**Proteome of Rhodotorula toruloides grown on glucose, xylose or acetate through exponential growth and nitrogen limitation (1 to 108 of 216)**

Rhodotorula toruloides is an oleaginous yeast that stores large amounts of lipid when nitrogen runs out while carbon is still plentiful. Strain CCT 7815 was grown in batch bioreactors in chemically defined medium with glucose, xylose or acetate as the only carbon source. Cells were sampled once during exponential growth and once in the nitrogen-limited phase, when lipid accumulates. Proteins were quantified in absolute terms against a heavy-lysine-labelled R. toruloides proteome spiked in as an internal standard.

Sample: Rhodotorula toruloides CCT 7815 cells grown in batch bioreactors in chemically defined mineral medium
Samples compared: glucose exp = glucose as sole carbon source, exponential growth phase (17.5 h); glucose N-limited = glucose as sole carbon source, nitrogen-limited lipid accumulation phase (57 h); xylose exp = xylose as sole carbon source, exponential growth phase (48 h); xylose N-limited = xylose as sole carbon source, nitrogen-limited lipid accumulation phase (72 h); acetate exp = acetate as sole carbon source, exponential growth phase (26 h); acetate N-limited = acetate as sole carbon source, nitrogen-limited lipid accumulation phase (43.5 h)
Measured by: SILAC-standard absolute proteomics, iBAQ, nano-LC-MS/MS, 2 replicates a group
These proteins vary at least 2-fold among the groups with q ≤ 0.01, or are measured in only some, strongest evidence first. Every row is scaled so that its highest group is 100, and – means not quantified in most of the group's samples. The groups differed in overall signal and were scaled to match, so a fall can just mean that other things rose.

RHTO_07480 (Phosphoenolpyruvate carboxykinase (ATP)): glucose exp = 3, glucose N-limited = 5, xylose exp = 2, xylose N-limited = 1, acetate exp = 100, acetate N-limited = 67; RHTO_07772 (G-protein complex beta subunit): glucose exp = <1, glucose N-limited = 70, xylose exp = 100, xylose N-limited = 47, acetate exp = 79, acetate N-limited = 51; RHTO_05627 (Peripilin-like protein): glucose exp = 2, glucose N-limited = 100, xylose exp = 2, xylose N-limited = 43, acetate exp = <1, acetate N-limited = 26; RHTO_07106 (Acetyl-CoA hydrolase): glucose exp = <1, glucose N-limited = 5, xylose exp = 3, xylose N-limited = 5, acetate exp = 100, acetate N-limited = 85; RHTO_02403 (40S ribosomal protein s25): glucose exp = <1, glucose N-limited = 100, xylose exp = 35, xylose N-limited = 72, acetate exp = 74, acetate N-limited = 14; RHTO_00180 (Protein polybromo-1): glucose exp = <1, glucose N-limited = 100, xylose exp = 32, xylose N-limited = 57, acetate exp = 16, acetate N-limited = 46; RHTO_06352 (D-lactate dehydrogenase): glucose exp = <1, glucose N-limited = 4, xylose exp = 9, xylose N-limited = 5, acetate exp = 100, acetate N-limited = 81; RHTO_01683 (Phenol 2-monooxygenase): glucose exp = <1, glucose N-limited = 5, xylose exp = 6, xylose N-limited = 4, acetate exp = 100, acetate N-limited = 38; RHTO_01903 (Carnitine O-acetyltransferase): glucose exp = <1, glucose N-limited = 5, xylose exp = 3, xylose N-limited = 5, acetate exp = 100, acetate N-limited = 67; RHTO_05007 (Mitochondrial carrier protein, succinate:fumarate antiporter): glucose exp = 5, glucose N-limited = 2, xylose exp = 3, xylose N-limited = 2, acetate exp = 100, acetate N-limited = 82; RHTO_00606 (Aldo-keto reductase): glucose exp = –, glucose N-limited = <1, xylose exp = 100, xylose N-limited = 29, acetate exp = –, acetate N-limited = –; RHTO_00203 (Allergen): glucose exp = <1, glucose N-limited = 3, xylose exp = 5, xylose N-limited = 100, acetate exp = 57, acetate N-limited = 25; RHTO_00488 (UbiE/COQ5 family methyltransferase): glucose exp = 100, glucose N-limited = 35, xylose exp = <1, xylose N-limited = –, acetate exp = 25, acetate N-limited = 24; RHTO_00172 (Mitochondrial phosphate carrier protein): glucose exp = 1, glucose N-limited = 27, xylose exp = 27, xylose N-limited = 28, acetate exp = 48, acetate N-limited = 100; RHTO_04672 (AMP-dependent synthetase and ligase): glucose exp = 1, glucose N-limited = 1, xylose exp = 6, xylose N-limited = 2, acetate exp = 100, acetate N-limited = 65; RHTO_01459 (Malate synthase): glucose exp = 3, glucose N-limited = 10, xylose exp = 6, xylose N-limited = 8, acetate exp = 100, acetate N-limited = 68; RHTO_06989 (Peptide hydrolase): glucose exp = <1, glucose N-limited = 100, xylose exp = 41, xylose N-limited = 42, acetate exp = 22, acetate N-limited = 57; RHTO_05460 (Glucose-repressible protein Grg1): glucose exp = <1, glucose N-limited = 31, xylose exp = 2, xylose N-limited = 35, acetate exp = 100, acetate N-limited = 59; RHTO_01434 (Uncharacterized protein): glucose exp = 20, glucose N-limited = 78, xylose exp = 2, xylose N-limited = 100, acetate exp = 22, acetate N-limited = 32; RHTO_05399 (Uncharacterized protein): glucose exp = 4, glucose N-limited = 24, xylose exp = 1, xylose N-limited = 100, acetate exp = 18, acetate N-limited = 21; RHTO_05768 (Isocitrate lyase): glucose exp = 5, glucose N-limited = 4, xylose exp = 5, xylose N-limited = 3, acetate exp = 100, acetate N-limited = 65; RHTO_01970 (Xylitol dehydrogenase): glucose exp = 4, glucose N-limited = 3, xylose exp = 100, xylose N-limited = 54, acetate exp = 3, acetate N-limited = 2; RHTO_00949 (Pyridoxal 4-dehydrogenase): glucose exp = 2, glucose N-limited = 5, xylose exp = 100, xylose N-limited = 71, acetate exp = 10, acetate N-limited = 4; RHTO_03915 (ATP citrate synthase): glucose exp = 37, glucose N-limited = 92, xylose exp = 26, xylose N-limited = 100, acetate exp = 4, acetate N-limited = 7; RHTO_01922 (Alcohol dehydrogenase (NADP+)): glucose exp = 3, glucose N-limited = 10, xylose exp = 100, xylose N-limited = 83, acetate exp = 14, acetate N-limited = 14; RHTO_03594 (Short/branched chain acyl-CoA dehydrogenase): glucose exp = 3, glucose N-limited = 9, xylose exp = 6, xylose N-limited = 5, acetate exp = 100, acetate N-limited = 70; RHTO_00373 (L-xylulose reductase): glucose exp = 4, glucose N-limited = 7, xylose exp = 100, xylose N-limited = 53, acetate exp = 10, acetate N-limited = 6; RHTO_05582 (Beta-glucosidase): glucose exp = 2, glucose N-limited = 2, xylose exp = 100, xylose N-limited = 77, acetate exp = 4, acetate N-limited = 3; RHTO_01725 (Alcohol dehydrogenase): glucose exp = 3, glucose N-limited = 12, xylose exp = 61, xylose N-limited = 100, acetate exp = 6, acetate N-limited = 7; RHTO_07881 (Uncharacterized protein): glucose exp = 7, glucose N-limited = 86, xylose exp = 14, xylose N-limited = 100, acetate exp = 3, acetate N-limited = 7.
RHTO_03776 (Acyl-coenzyme A oxidase): glucose exp = 2, glucose N-limited = 3, xylose exp = 3, xylose N-limited = 1, acetate exp = 100, acetate N-limited = 43; RHTO_06468 (Inositol-3-phosphate synthase): glucose exp = 47, glucose N-limited = 4, xylose exp = 97, xylose N-limited = 100, acetate exp = 16, acetate N-limited = 9; RHTO_05838 (Aldehyde dehydrogenase (NAD)): glucose exp = 4, glucose N-limited = 10, xylose exp = 19, xylose N-limited = 13, acetate exp = 100, acetate N-limited = 40; RHTO_00197 (Medium-chain acyl-CoA synthetase): glucose exp = 3, glucose N-limited = 2, xylose exp = 3, xylose N-limited = 2, acetate exp = 100, acetate N-limited = 22; RHTO_03558 (Proteophosphoglycan ppg4): glucose exp = 19, glucose N-limited = 100, xylose exp = 4, xylose N-limited = 55, acetate exp = 43, acetate N-limited = 59; RHTO_00385 (Methylmalonate-semialdehyde dehydrogenase): glucose exp = 3, glucose N-limited = 42, xylose exp = 6, xylose N-limited = 15, acetate exp = 44, acetate N-limited = 100; RHTO_00666 (DNA-directed RNA polymerases I, II, and III subunit RPABC5): glucose exp = 13, glucose N-limited = 64, xylose exp = 8, xylose N-limited = 100, acetate exp = <1, acetate N-limited = 8; RHTO_00185 (Globin domain containing protein): glucose exp = 3, glucose N-limited = 24, xylose exp = 1, xylose N-limited = 3, acetate exp = 90, acetate N-limited = 100; RHTO_00652 (Class II aldolase/adducin domain containing protein): glucose exp = 100, glucose N-limited = 8, xylose exp = 10, xylose N-limited = 19, acetate exp = 1, acetate N-limited = 26; RHTO_02123 (Pre-mRNA-splicing factor ini1): glucose exp = –, glucose N-limited = 53, xylose exp = 1, xylose N-limited = 100, acetate exp = 6, acetate N-limited = –; RHTO_06042 (Formate dehydrogenase): glucose exp = 3, glucose N-limited = 20, xylose exp = 100, xylose N-limited = 51, acetate exp = 30, acetate N-limited = 17; RHTO_06452 (Uracil phosphoribosyltransferase): glucose exp = <1, glucose N-limited = 72, xylose exp = 13, xylose N-limited = 7, acetate exp = 6, acetate N-limited = 100; RHTO_01341 (Carnitine O-acetyltransferase): glucose exp = <1, glucose N-limited = 4, xylose exp = 4, xylose N-limited = 3, acetate exp = 68, acetate N-limited = 100; RHTO_03169 (Uncharacterized protein): glucose exp = 3, glucose N-limited = 76, xylose exp = 6, xylose N-limited = 100, acetate exp = 2, acetate N-limited = 14; RHTO_05461 (Glucose-repressible protein Grg1): glucose exp = 9, glucose N-limited = 100, xylose exp = 5, xylose N-limited = 99, acetate exp = 31, acetate N-limited = 36; RHTO_05732 (Beta-flanking protein): glucose exp = –, glucose N-limited = 100, xylose exp = 2, xylose N-limited = 25, acetate exp = 27, acetate N-limited = 33; RHTO_07967 (Protein of Uncharacterized protein family SERF): glucose exp = –, glucose N-limited = 100, xylose exp = –, xylose N-limited = 20, acetate exp = 1, acetate N-limited = 1; RHTO_06850 (Iron-sulfur cluster assembly protein): glucose exp = 42, glucose N-limited = 63, xylose exp = 4, xylose N-limited = 35, acetate exp = 100, acetate N-limited = 75; RHTO_01105 (Uncharacterized protein): glucose exp = 8, glucose N-limited = 91, xylose exp = 6, xylose N-limited = 88, acetate exp = 100, acetate N-limited = 57; RHTO_00133 (Chitin synthase, glycosyltransferase family 2 protein): glucose exp = –, glucose N-limited = –, xylose exp = 1, xylose N-limited = –, acetate exp = –, acetate N-limited = 100; RHTO_00755 (Cytochrome c oxidase subunit 7A): glucose exp = –, glucose N-limited = 45, xylose exp = –, xylose N-limited = 100, acetate exp = 34, acetate N-limited = 2; RHTO_01354 (Carnitine acyl carnitine carrier, mitochondrial): glucose exp = 10, glucose N-limited = 5, xylose exp = 10, xylose N-limited = 9, acetate exp = 100, acetate N-limited = 91; RHTO_05090 (Eukaryotic translation initiation factor 3 subunit CLU1/TIF31): glucose exp = 23, glucose N-limited = 12, xylose exp = 10, xylose N-limited = 3, acetate exp = 100, acetate N-limited = 49; RHTO_01090 (Oxidoreductase,Oxoglutarate/iron-dependent oxygenase family): glucose exp = –, glucose N-limited = 100, xylose exp = <1, xylose N-limited = 6, acetate exp = 2, acetate N-limited = 29; RHTO_01625 (Acyl-CoA dehydrogenase): glucose exp = 6, glucose N-limited = 7, xylose exp = 13, xylose N-limited = 24, acetate exp = 100, acetate N-limited = 93; RHTO_08027 (Acetyl-coenzyme A synthetase): glucose exp = 6, glucose N-limited = 10, xylose exp = 10, xylose N-limited = 9, acetate exp = 100, acetate N-limited = 62; RHTO_00826 (DUF221 domain containing protein): glucose exp = –, glucose N-limited = 100, xylose exp = 14, xylose N-limited = 68, acetate exp = 1, acetate N-limited = 9; RHTO_01311 (Hydroxyacid-oxoacid transhydrogenase): glucose exp = –, glucose N-limited = 66, xylose exp = 4, xylose N-limited = 16, acetate exp = 67, acetate N-limited = 100; RHTO_07573 (4-aminobutyrate aminotransferase / (S)-3-amino-2-methylpropionate transaminase): glucose exp = 2, glucose N-limited = 85, xylose exp = 14, xylose N-limited = 16, acetate exp = 100, acetate N-limited = 92; RHTO_05042 (2-methylcitrate dehydratase): glucose exp = 10, glucose N-limited = 9, xylose exp = 14, xylose N-limited = 7, acetate exp = 100, acetate N-limited = 97.
RHTO_03507 (Isocitrate lyase): glucose exp = 7, glucose N-limited = 9, xylose exp = 11, xylose N-limited = 8, acetate exp = 100, acetate N-limited = 84; RHTO_01364 (NADH dehydrogenase (Ubiquinone) 1 alpha subcomplex subunit 2): glucose exp = 1, glucose N-limited = 57, xylose exp = 10, xylose N-limited = 100, acetate exp = 24, acetate N-limited = 32; RHTO_07171 (Short-chain dehydrogenase/reductase SDR family protein): glucose exp = 100, glucose N-limited = 33, xylose exp = 3, xylose N-limited = 3, acetate exp = 34, acetate N-limited = 31; RHTO_05068 (Uncharacterized protein): glucose exp = –, glucose N-limited = 100, xylose exp = –, xylose N-limited = 34, acetate exp = 2, acetate N-limited = –; RHTO_02800 (3-hydroxybutyryl-CoA dehydrogenase): glucose exp = 4, glucose N-limited = 10, xylose exp = 43, xylose N-limited = 16, acetate exp = 82, acetate N-limited = 100; RHTO_05661 (Macrofage activating glycoprotein): glucose exp = 48, glucose N-limited = 100, xylose exp = 33, xylose N-limited = 100, acetate exp = 5, acetate N-limited = 3; RHTO_02614 (Hyaluronan/mRNA-binding protein): glucose exp = 1, glucose N-limited = 74, xylose exp = 8, xylose N-limited = 65, acetate exp = 100, acetate N-limited = 65; RHTO_07625 (mRNA stability protein): glucose exp = 3, glucose N-limited = 100, xylose exp = 3, xylose N-limited = 57, acetate exp = 11, acetate N-limited = 14; RHTO_03062 (Alcohol dehydrogenase): glucose exp = 6, glucose N-limited = 38, xylose exp = 38, xylose N-limited = 35, acetate exp = 100, acetate N-limited = 81; RHTO_00556 (Pyridoxine 4-dehydrogenase): glucose exp = 1, glucose N-limited = 100, xylose exp = 99, xylose N-limited = 86, acetate exp = 27, acetate N-limited = 32; RHTO_07434 (HAM1-like N-terminal domain-containing protein): glucose exp = 5, glucose N-limited = 59, xylose exp = 22, xylose N-limited = 100, acetate exp = 27, acetate N-limited = 35; RHTO_07593 (Uncharacterized protein): glucose exp = 100, glucose N-limited = 91, xylose exp = 11, xylose N-limited = 23, acetate exp = 5, acetate N-limited = 17; RHTO_01629 (L-iditol 2-dehydrogenase): glucose exp = 16, glucose N-limited = 4, xylose exp = 100, xylose N-limited = 34, acetate exp = 9, acetate N-limited = 8; RHTO_03226 (Methionine aminopeptidase): glucose exp = 3, glucose N-limited = 45, xylose exp = 6, xylose N-limited = 65, acetate exp = 100, acetate N-limited = 3; RHTO_04310 (Aldehyde dehydrogenase): glucose exp = 3, glucose N-limited = 28, xylose exp = 100, xylose N-limited = 55, acetate exp = 15, acetate N-limited = 6; RHTO_05579 (D-arabinose 1-dehydrogenase): glucose exp = 9, glucose N-limited = 2, xylose exp = 100, xylose N-limited = 26, acetate exp = 4, acetate N-limited = 4; RHTO_05962 (Aryl-alcohol dehydrogenase): glucose exp = 6, glucose N-limited = 5, xylose exp = 93, xylose N-limited = 100, acetate exp = 4, acetate N-limited = 6; RHTO_06344 (Blue-light-inducible Bli-3 protein): glucose exp = 9, glucose N-limited = 94, xylose exp = 3, xylose N-limited = 15, acetate exp = 100, acetate N-limited = 45; RHTO_05523 (C-signal): glucose exp = 3, glucose N-limited = 11, xylose exp = 100, xylose N-limited = 90, acetate exp = 36, acetate N-limited = 19; RHTO_02218 (Cytochrome c oxidase, subunit VIb): glucose exp = –, glucose N-limited = 100, xylose exp = 4, xylose N-limited = 83, acetate exp = 10, acetate N-limited = 8; RHTO_04079 (Splicing factor, arginine/serine-rich 4): glucose exp = 3, glucose N-limited = 45, xylose exp = –, xylose N-limited = 100, acetate exp = 26, acetate N-limited = 34; RHTO_04986 (Protein phosphatase inhibitor 2): glucose exp = 77, glucose N-limited = 29, xylose exp = 3, xylose N-limited = 100, acetate exp = 68, acetate N-limited = 69; RHTO_02024 (Uncharacterized protein): glucose exp = 9, glucose N-limited = 100, xylose exp = 5, xylose N-limited = 43, acetate exp = 13, acetate N-limited = 18; RHTO_06973 (Protein of chaperonin Cpn60 family): glucose exp = 26, glucose N-limited = 28, xylose exp = 14, xylose N-limited = 6, acetate exp = 100, acetate N-limited = 81; RHTO_03046 (Fructose-1,6-bisphosphatase I): glucose exp = 5, glucose N-limited = 30, xylose exp = 7, xylose N-limited = 19, acetate exp = 100, acetate N-limited = 94; RHTO_03963 (Xylose reductase): glucose exp = 8, glucose N-limited = 14, xylose exp = 100, xylose N-limited = 54, acetate exp = 11, acetate N-limited = 12; RHTO_03637 (40S ribosomal protein s9): glucose exp = 100, glucose N-limited = 17, xylose exp = 36, xylose N-limited = 7, acetate exp = 84, acetate N-limited = 41; RHTO_03740 (60S ribosomal protein): glucose exp = 100, glucose N-limited = 6, xylose exp = 44, xylose N-limited = 2, acetate exp = 77, acetate N-limited = 43; RHTO_00192 (Carboxypeptidase): glucose exp = 2, glucose N-limited = 74, xylose exp = 19, xylose N-limited = 84, acetate exp = 42, acetate N-limited = 100; RHTO_06724 (Aldehyde dehydrogenase): glucose exp = –, glucose N-limited = 100, xylose exp = 8, xylose N-limited = –, acetate exp = 3, acetate N-limited = 69.
RHTO_04891 (NADH dehydrogenase [ubiquinone] 1 alpha subcomplex subunit 4): glucose exp = 100, glucose N-limited = 12, xylose exp = 12, xylose N-limited = 5, acetate exp = 74, acetate N-limited = 81; RHTO_05630 (Regulatory protein suaprga1): glucose exp = 7, glucose N-limited = 53, xylose exp = 30, xylose N-limited = 18, acetate exp = 69, acetate N-limited = 100; RHTO_07889 (Zinc-type alcohol dehydrogenase): glucose exp = 6, glucose N-limited = 73, xylose exp = 5, xylose N-limited = 100, acetate exp = 61, acetate N-limited = 28; RHTO_03068 (Rsm24p): glucose exp = 100, glucose N-limited = 25, xylose exp = 43, xylose N-limited = 3, acetate exp = 76, acetate N-limited = 30; RHTO_04656 (Serine/threonine protein kinase): glucose exp = 14, glucose N-limited = 100, xylose exp = 5, xylose N-limited = 53, acetate exp = 73, acetate N-limited = 77; RHTO_04517 (GNAT family acetyltransferase): glucose exp = 4, glucose N-limited = 7, xylose exp = 100, xylose N-limited = 57, acetate exp = 6, acetate N-limited = 4; RHTO_01690 (Aminocarboxymuconate-semialdehyde decarboxylase): glucose exp = –, glucose N-limited = 40, xylose exp = –, xylose N-limited = 4, acetate exp = 10, acetate N-limited = 100; RHTO_00662 (Zinc finger protein 706): glucose exp = 89, glucose N-limited = 66, xylose exp = 5, xylose N-limited = 100, acetate exp = 52, acetate N-limited = 29; RHTO_06406 (Citrate synthase): glucose exp = 13, glucose N-limited = 19, xylose exp = 16, xylose N-limited = 11, acetate exp = 100, acetate N-limited = 92; RHTO_03788 (Carbohydrate esterase family 4 protein): glucose exp = 22, glucose N-limited = 100, xylose exp = –, xylose N-limited = 6, acetate exp = 40, acetate N-limited = 3; RHTO_06079 (Glutaryl-CoA dehydrogenase): glucose exp = –, glucose N-limited = 6, xylose exp = 11, xylose N-limited = 8, acetate exp = 100, acetate N-limited = 66; RHTO_03057 (Glutathione S-transferase): glucose exp = 7, glucose N-limited = 51, xylose exp = 77, xylose N-limited = 100, acetate exp = 31, acetate N-limited = 34; RHTO_01490 (Dihydrodiol dehydrogenase / D-xylose 2-dehydrogenase (NADP)): glucose exp = 28, glucose N-limited = 7, xylose exp = 72, xylose N-limited = 100, acetate exp = 7, acetate N-limited = 11; RHTO_00950 (Protein of carbohydrate kinase, FGGY type family): glucose exp = 7, glucose N-limited = 14, xylose exp = 100, xylose N-limited = 50, acetate exp = 14, acetate N-limited = 13; RHTO_08116 (TPR and SET domain containing protein): glucose exp = 100, glucose N-limited = 8, xylose exp = 8, xylose N-limited = 5, acetate exp = 40, acetate N-limited = 32; RHTO_01067 (Uracil phosphoribosyltransferase): glucose exp = 7, glucose N-limited = 60, xylose exp = 17, xylose N-limited = 10, acetate exp = 16, acetate N-limited = 100; RHTO_07550 (Gluconate 5-dehydrogenase): glucose exp = 7, glucose N-limited = 26, xylose exp = 76, xylose N-limited = 23, acetate exp = 100, acetate N-limited = 51; RHTO_04480 (Mitochondrial small subunit ribosomal protein S8): glucose exp = 4, glucose N-limited = 23, xylose exp = 100, xylose N-limited = 19, acetate exp = 84, acetate N-limited = 17.

Acetate-grown cells stand out for the glyoxylate cycle (isocitrate lyase, malate synthase), gluconeogenic phosphoenolpyruvate carboxykinase, and carnitine O-acetyltransferase with the mitochondrial carnitine carrier, which together move and reuse acetyl units. Xylose-grown cells peak in xylitol dehydrogenase and L-xylulose reductase, while ATP citrate lyase is highest in the nitrogen-limited phase on glucose and xylose and lowest on acetate. Carbon source is not the only difference: the glucose medium used urea as the nitrogen source whereas xylose and acetate media used ammonium sulfate, and each phase was sampled at a different time.